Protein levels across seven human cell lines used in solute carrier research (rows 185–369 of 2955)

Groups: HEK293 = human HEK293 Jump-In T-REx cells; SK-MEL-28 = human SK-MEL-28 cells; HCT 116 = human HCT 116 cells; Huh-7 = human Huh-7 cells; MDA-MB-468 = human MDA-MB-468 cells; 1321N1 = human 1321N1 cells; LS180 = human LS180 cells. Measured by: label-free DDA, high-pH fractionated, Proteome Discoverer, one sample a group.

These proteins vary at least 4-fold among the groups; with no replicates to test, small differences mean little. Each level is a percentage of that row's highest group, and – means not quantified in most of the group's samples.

Gene name,Protein name,HEK293,SK-MEL-28,HCT 116,Huh-7,MDA-MB-468,1321N1,LS180
S100P,Protein S100-P,<1,<1,<1,100,18,1,76
S100A11,Protein S100-A11,8,90,19,26,100,60,36
MUC2,Mucin-2,2,<1,2,2,1,<1,100
MYO18A,Unconventional myosin-XVIIIa,14,24,13,39,100,20,47
HMGB3,High mobility group protein B3,28,14,53,24,100,18,47
PLIN2,Perilipin-2,3,27,3,100,3,3,1
APMAP,Adipocyte plasma membrane-associated protein,13,100,29,51,37,41,26
FN1,Fibronectin,6,100,7,79,4,66,4
MCAM,Cell surface glycoprotein MUC18,1,100,5,6,2,1,1
CTNND1,Catenin delta-1,32,30,60,81,100,42,4
RPS6KA3,Ribosomal protein S6 kinase alpha-3,15,20,10,100,9,15,18
ACAA2,"3-ketoacyl-CoA thiolase, mitochondrial",36,31,4,55,36,24,100
ZYX,Zyxin,13,15,28,100,12,28,29
IPO4,Importin-4,45,21,29,56,24,100,35
ECHS1,"Enoyl-CoA hydratase, mitochondrial",73,36,17,50,63,25,100
GLUD1,"Glutamate dehydrogenase 1, mitochondrial",46,27,24,100,33,27,29
DPEP1,Dipeptidase 1,2,<1,<1,<1,3,1,100
ITPRID2,Protein ITPRID2,8,13,100,4,3,19,8
CEBPA,CCAAT/enhancer-binding protein alpha,<1,<1,<1,100,<1,<1,<1
HSD17B12,Very-long-chain 3-oxoacyl-CoA reductase,24,100,20,28,55,2,70
PDLIM7,PDZ and LIM domain protein 7,23,21,31,100,17,32,8
MYO1D,Unconventional myosin-Id,20,23,9,8,24,2,100
ECH1,"Delta(3,5)-Delta(2,4)-dienoyl-CoA isomerase, mitochondrial",45,54,22,100,82,9,95
ALDH1A3,Retinaldehyde dehydrogenase 3,2,49,43,1,100,2,2
HPRT1,Hypoxanthine-guanine phosphoribosyltransferase,100,23,34,17,34,26,27
DST,Dystonin,45,62,34,42,32,100,13
ITGAV,Integrin alpha-V,9,48,16,100,34,30,14
EPHX1,Epoxide hydrolase 1,32,15,21,100,88,50,81
AIP,AH receptor-interacting protein,29,21,15,100,43,31,21
ARHGAP5,Rho GTPase-activating protein 5,13,13,12,100,12,11,27
PACSIN2,Protein kinase C and casein kinase substrate in neurons protein 2,26,100,22,72,29,32,38
PRKAR1A,cAMP-dependent protein kinase type I-alpha regulatory subunit,21,100,46,21,64,29,8
PLOD3,Multifunctional procollagen lysine hydroxylase and glycosyltransferase LH3,12,100,21,39,19,58,28
TYMS,Thymidylate synthase,33,10,39,18,19,100,10
FABP5,Fatty acid-binding protein 5,25,70,100,78,3,3,97
ASNS,Asparagine synthetase [glutamine-hydrolyzing],62,13,100,64,57,54,34
PFKM,"ATP-dependent 6-phosphofructokinase, muscle type",70,69,59,47,14,100,48
POR,NADPH--cytochrome P450 reductase,39,17,37,100,55,49,44
PCMT1,Protein-L-isoaspartate(D-aspartate) O-methyltransferase,54,100,33,48,25,32,30
TNKS1BP1,182 kDa tankyrase-1-binding protein,11,14,21,31,100,21,35
ARHGEF2,Rho guanine nucleotide exchange factor 2,29,90,17,29,44,100,18
STAT3,Signal transducer and activator of transcription 3,28,23,22,21,100,26,34
NSFL1C,NSFL1 cofactor p47,45,82,59,100,70,40,16
CBR1,Carbonyl reductase [NADPH] 1,87,93,12,23,70,100,60
PIK3C2A,Phosphatidylinositol 4-phosphate 3-kinase C2 domain-containing subunit alpha,14,14,12,100,8,13,13
ARMC9,LisH domain-containing protein ARMC9,4,100,7,2,2,4,1
PGRMC1,Membrane-associated progesterone receptor component 1,33,16,27,19,100,5,31
ALCAM,CD166 antigen,10,20,17,20,32,100,71
CRYZ,Quinone oxidoreductase,21,44,36,100,92,12,81
TPD52L2,Tumor protein D54,16,74,95,47,67,100,42
PIGR,Polymeric immunoglobulin receptor,1,<1,1,3,2,2,100
PFKL,"ATP-dependent 6-phosphofructokinase, liver type",59,54,42,47,82,25,100
ATP1B1,Sodium/potassium-transporting ATPase subunit beta-1,12,20,20,100,83,11,100
SYNE2,Nesprin-2,61,63,40,24,100,28,82
RRM1,Ribonucleoside-diphosphate reductase large subunit,100,16,89,35,60,56,63
IRS4,Insulin receptor substrate 4,100,1,<1,3,1,2,2
FAM50A,Protein FAM50A,39,30,14,23,100,29,22
FCGBP,IgGFc-binding protein,<1,2,4,3,2,4,100
NOLC1,Nucleolar and coiled-body phosphoprotein 1,100,39,97,34,14,35,41
CSPG4,Chondroitin sulfate proteoglycan 4,3,73,5,3,2,100,5
TUBB6,Tubulin beta-6 chain,32,61,37,100,20,80,3
EMD,Emerin,34,30,31,13,100,26,25
RAB1A,Ras-related protein Rab-1A,22,100,34,78,35,30,26
HNRNPDL,Heterogeneous nuclear ribonucleoprotein D-like,75,43,75,100,55,67,23
TRIM25,E3 ubiquitin/ISG15 ligase TRIM25,44,46,100,22,78,86,73
SRM,Spermidine synthase,55,100,69,57,18,64,31
UBE2O,(E3-independent) E2 ubiquitin-conjugating enzyme,100,24,56,30,34,32,28
MTAP,S-methyl-5'-thioadenosine phosphorylase,12,39,100,21,26,2,36
ATL3,Atlastin-3,9,20,17,100,47,23,42
SKIC3,Superkiller complex protein 3,35,30,9,11,100,4,5
BSG,Basigin,54,46,100,52,14,79,100
LRBA,Lipopolysaccharide-responsive and beige-like anchor protein,35,24,55,18,56,22,100
BOLA2,BolA-like protein 2,29,33,19,18,26,100,13
NUP210,Nuclear pore membrane glycoprotein 210,52,7,72,32,28,7,100
MYH14,Myosin-14,8,34,30,32,100,10,65
MTDH,Protein LYRIC,23,100,57,48,22,44,59
JUP,Junction plakoglobin,26,4,59,33,72,6,100
LGALS3BP,Galectin-3-binding protein,49,32,21,2,57,1,100
RNPEP,Aminopeptidase B,70,43,41,39,68,19,100
TRMT112,Multifunctional methyltransferase subunit TRM112-like protein,25,11,40,100,23,68,34
PKP2,Plakophilin-2,17,4,14,44,34,9,100
HSPA2,Heat shock-related 70 kDa protein 2,32,100,5,41,10,3,5
EPCAM,Epithelial cell adhesion molecule,4,<1,29,5,30,2,100
IDE,Insulin-degrading enzyme,100,24,66,79,48,16,97
FDFT1,Squalene synthase,33,14,8,100,34,14,11
OPA1,"Dynamin-like GTPase OPA1, mitochondrial",26,100,29,22,41,27,62
BCAM,Basal cell adhesion molecule,8,2,3,100,9,4,2
MARCKS,Myristoylated alanine-rich C-kinase substrate,21,100,8,95,60,75,6
FTSJ3,pre-rRNA 2'-O-ribose RNA methyltransferase FTSJ3,55,37,58,60,21,100,23
HEXB,Beta-hexosaminidase subunit beta,33,100,27,20,25,17,51
CAPNS1,Calpain small subunit 1,20,56,72,20,100,34,51
EPB41L2,Band 4.1-like protein 2,54,22,44,100,52,89,80
DDX24,ATP-dependent RNA helicase DDX24,33,100,67,29,14,37,19
LCP1,Plastin-2,100,20,3,30,4,7,3
EHD1,EH domain-containing protein 1,16,46,43,62,100,73,31
ACADM,"Medium-chain specific acyl-CoA dehydrogenase, mitochondrial",35,100,24,22,39,21,35
EFHD1,EF-hand domain-containing protein D1,6,1,<1,5,100,2,1
ASAH1,Acid ceramidase,9,100,6,10,13,5,17
TBCA,Tubulin-specific chaperone A,100,59,77,43,41,15,39
COPS3,COP9 signalosome complex subunit 3,47,30,27,27,24,100,30
DNA2,DNA replication ATP-dependent helicase/nuclease DNA2,5,<1,2,100,1,3,<1
CNN3,Calponin-3,49,66,46,99,88,100,13
DBI,Acyl-CoA-binding protein,25,58,11,100,29,30,76
TMEM109,Voltage-gated monoatomic cation channel TMEM109,14,20,14,100,30,56,22
ALDH1B1,"Aldehyde dehydrogenase X, mitochondrial",55,48,33,37,21,37,100
LMO7,LIM domain only protein 7,12,29,7,98,21,100,76
RAD50,DNA repair protein RAD50,100,60,21,34,52,26,19
FADS2,Acyl-CoA 6-desaturase,27,9,<1,100,4,3,9
SQSTM1,Sequestosome-1,16,100,23,73,26,65,17
TOMM34,Mitochondrial import receptor subunit TOM34,25,30,45,42,21,100,28
SEC23A,Protein transport protein Sec23A,55,35,23,100,20,31,46
ARF4,ADP-ribosylation factor 4,10,100,54,100,61,41,61
SCP2,Sterol carrier protein 2,24,56,17,35,100,13,64
TMPO,"Lamina-associated polypeptide 2, isoform alpha",72,59,100,82,22,81,53
NIBAN2,Protein Niban 2,19,88,59,19,62,100,50
DHCR24,Delta(24)-sterol reductase,33,20,17,100,61,31,15
HSPA4L,Heat shock 70 kDa protein 4L,92,12,45,40,13,51,100
OSBP,Oxysterol-binding protein 1,15,21,26,100,55,13,72
TXLNA,Alpha-taxilin,65,64,30,49,88,100,23
UTRN,Utrophin,39,66,22,100,30,72,20
HMGA1,High mobility group protein HMG-I/HMG-Y,36,26,100,20,34,47,69
PLCB3,"1-phosphatidylinositol 4,5-bisphosphate phosphodiesterase beta-3",16,14,64,46,52,40,100
PEPD,Xaa-Pro dipeptidase,48,100,20,75,43,29,38
SELENBP1,Methanethiol oxidase,18,2,<1,25,46,4,100
CPNE1,Copine-1,14,69,24,100,31,31,50
COTL1,Coactosin-like protein,9,74,63,25,100,66,36
PCK2,"Phosphoenolpyruvate carboxykinase [GTP], mitochondrial",15,25,21,48,66,17,100
NANS,N-acetylneuraminate-9-phosphate synthase,40,67,22,42,100,85,95
ARF3,ADP-ribosylation factor 3,51,100,75,90,83,12,31
FHL2,Four and a half LIM domains protein 2,9,50,24,23,100,64,54
MTHFD2,"Bifunctional methylenetetrahydrofolate dehydrogenase/cyclohydrolase, mitochondrial",28,32,100,10,56,25,36
SQOR,"Sulfide:quinone oxidoreductase, mitochondrial",17,44,14,11,100,6,91
SPTBN2,"Spectrin beta chain, non-erythrocytic 2",35,8,8,35,100,4,19
NIPSNAP1,Protein NipSnap homolog 1,27,28,20,100,44,16,52
PGLS,6-phosphogluconolactonase,52,77,24,47,100,30,29
PROM1,Prominin-1,2,<1,4,100,11,<1,<1
GSTK1,Glutathione S-transferase kappa 1,24,73,33,44,73,39,100
ST13,Hsc70-interacting protein,50,80,78,100,39,49,22
NSDHL,"Sterol-4-alpha-carboxylate 3-dehydrogenase, decarboxylating",37,16,17,51,100,23,28
TUBB3,Tubulin beta-3 chain,3,66,14,22,7,100,6
RBP1,Retinol-binding protein 1,4,2,31,13,100,2,3
FXR1,RNA-binding protein FXR1,38,100,89,53,30,78,2
EHD4,EH domain-containing protein 4,24,100,53,88,25,66,42
ENAH,Protein enabled homolog,35,24,26,100,41,28,18
ATP1B3,Sodium/potassium-transporting ATPase subunit beta-3,34,100,34,54,31,16,7
GLG1,Golgi apparatus protein 1,35,18,68,100,93,12,55
TCAF1,TRPM8 channel-associated factor 1,6,90,15,100,9,58,3
RND3,Rho-related GTP-binding protein RhoE,<1,3,<1,100,9,7,2
FNBP1L,Formin-binding protein 1-like,100,11,6,16,35,9,28
SERPINB6,Serpin B6,38,100,26,24,38,56,70
FKBP10,Peptidyl-prolyl cis-trans isomerase FKBP10,64,100,15,49,5,54,3
TPX2,Targeting protein for Xklp2,17,19,40,52,20,100,43
S100A14,Protein S100-A14,<1,19,10,<1,100,<1,84
MISP,Mitotic interactor and substrate of PLK1,<1,13,100,1,5,3,63
ACSL4,Long-chain-fatty-acid--CoA ligase 4,19,33,27,100,14,14,20
CHUK,Inhibitor of nuclear factor kappa-B kinase subunit alpha,23,8,14,100,8,7,11
CAPS,Calcyphosin,<1,100,<1,<1,2,1,2
TIMM50,Mitochondrial import inner membrane translocase subunit TIM50,37,100,33,27,18,25,23
EPB41L3,Band 4.1-like protein 3,100,58,3,3,2,4,2
PGM2,Phosphopentomutase,72,44,46,47,79,23,100
SPATS2L,SPATS2-like protein,24,45,41,100,17,58,24
RAB1B,Ras-related protein Rab-1B,17,22,9,100,28,24,12
PLOD1,"Procollagen-lysine,2-oxoglutarate 5-dioxygenase 1",37,99,58,33,27,100,15
ZNF185,Zinc finger protein 185,3,1,12,1,100,2,9
ABHD10,"Palmitoyl-protein thioesterase ABHD10, mitochondrial",18,42,100,24,27,18,62
ESD,S-formylglutathione hydrolase,78,32,100,49,25,28,73
MLEC,Malectin,27,38,22,28,16,28,100
DDT,D-dopachrome decarboxylase,32,100,23,39,56,24,51
ENTPD1,Ectonucleoside triphosphate diphosphohydrolase 1,<1,7,<1,<1,<1,100,<1
EEF1A2,Elongation factor 1-alpha 2,21,6,100,4,6,5,8
PSPC1,Paraspeckle component 1,52,34,45,100,33,14,91
CEMIP2,Cell surface hyaluronidase CEMIP2,11,10,9,100,6,8,19
POP1,Ribonucleases P/MRP protein subunit POP1,37,48,66,29,18,100,37
LSS,Lanosterol synthase,16,15,11,100,63,45,30
PPAT,Amidophosphoribosyltransferase,58,14,100,24,20,29,38
GLDC,"Glycine dehydrogenase (decarboxylating), mitochondrial",27,7,4,100,5,12,3
MTHFD1L,"Monofunctional C1-tetrahydrofolate synthase, mitochondrial",48,24,100,63,24,30,58
AKR7A2,Aflatoxin B1 aldehyde reductase member 2,41,100,54,38,25,46,48
CBS,Cystathionine beta-synthase-like protein,31,7,2,21,100,8,2
GMDS,"GDP-mannose 4,6 dehydratase",28,16,2,22,100,25,84
NT5E,5'-nucleotidase,3,87,17,16,44,100,29
BPNT1,"3'(2'),5'-bisphosphate nucleotidase 1",55,65,31,77,100,22,51
STK10,Serine/threonine-protein kinase 10,6,100,18,10,17,18,6
PTPN1,Tyrosine-protein phosphatase non-receptor type 1,20,100,37,32,34,93,30
CRYAB,Alpha-crystallin B chain,<1,<1,<1,<1,18,100,1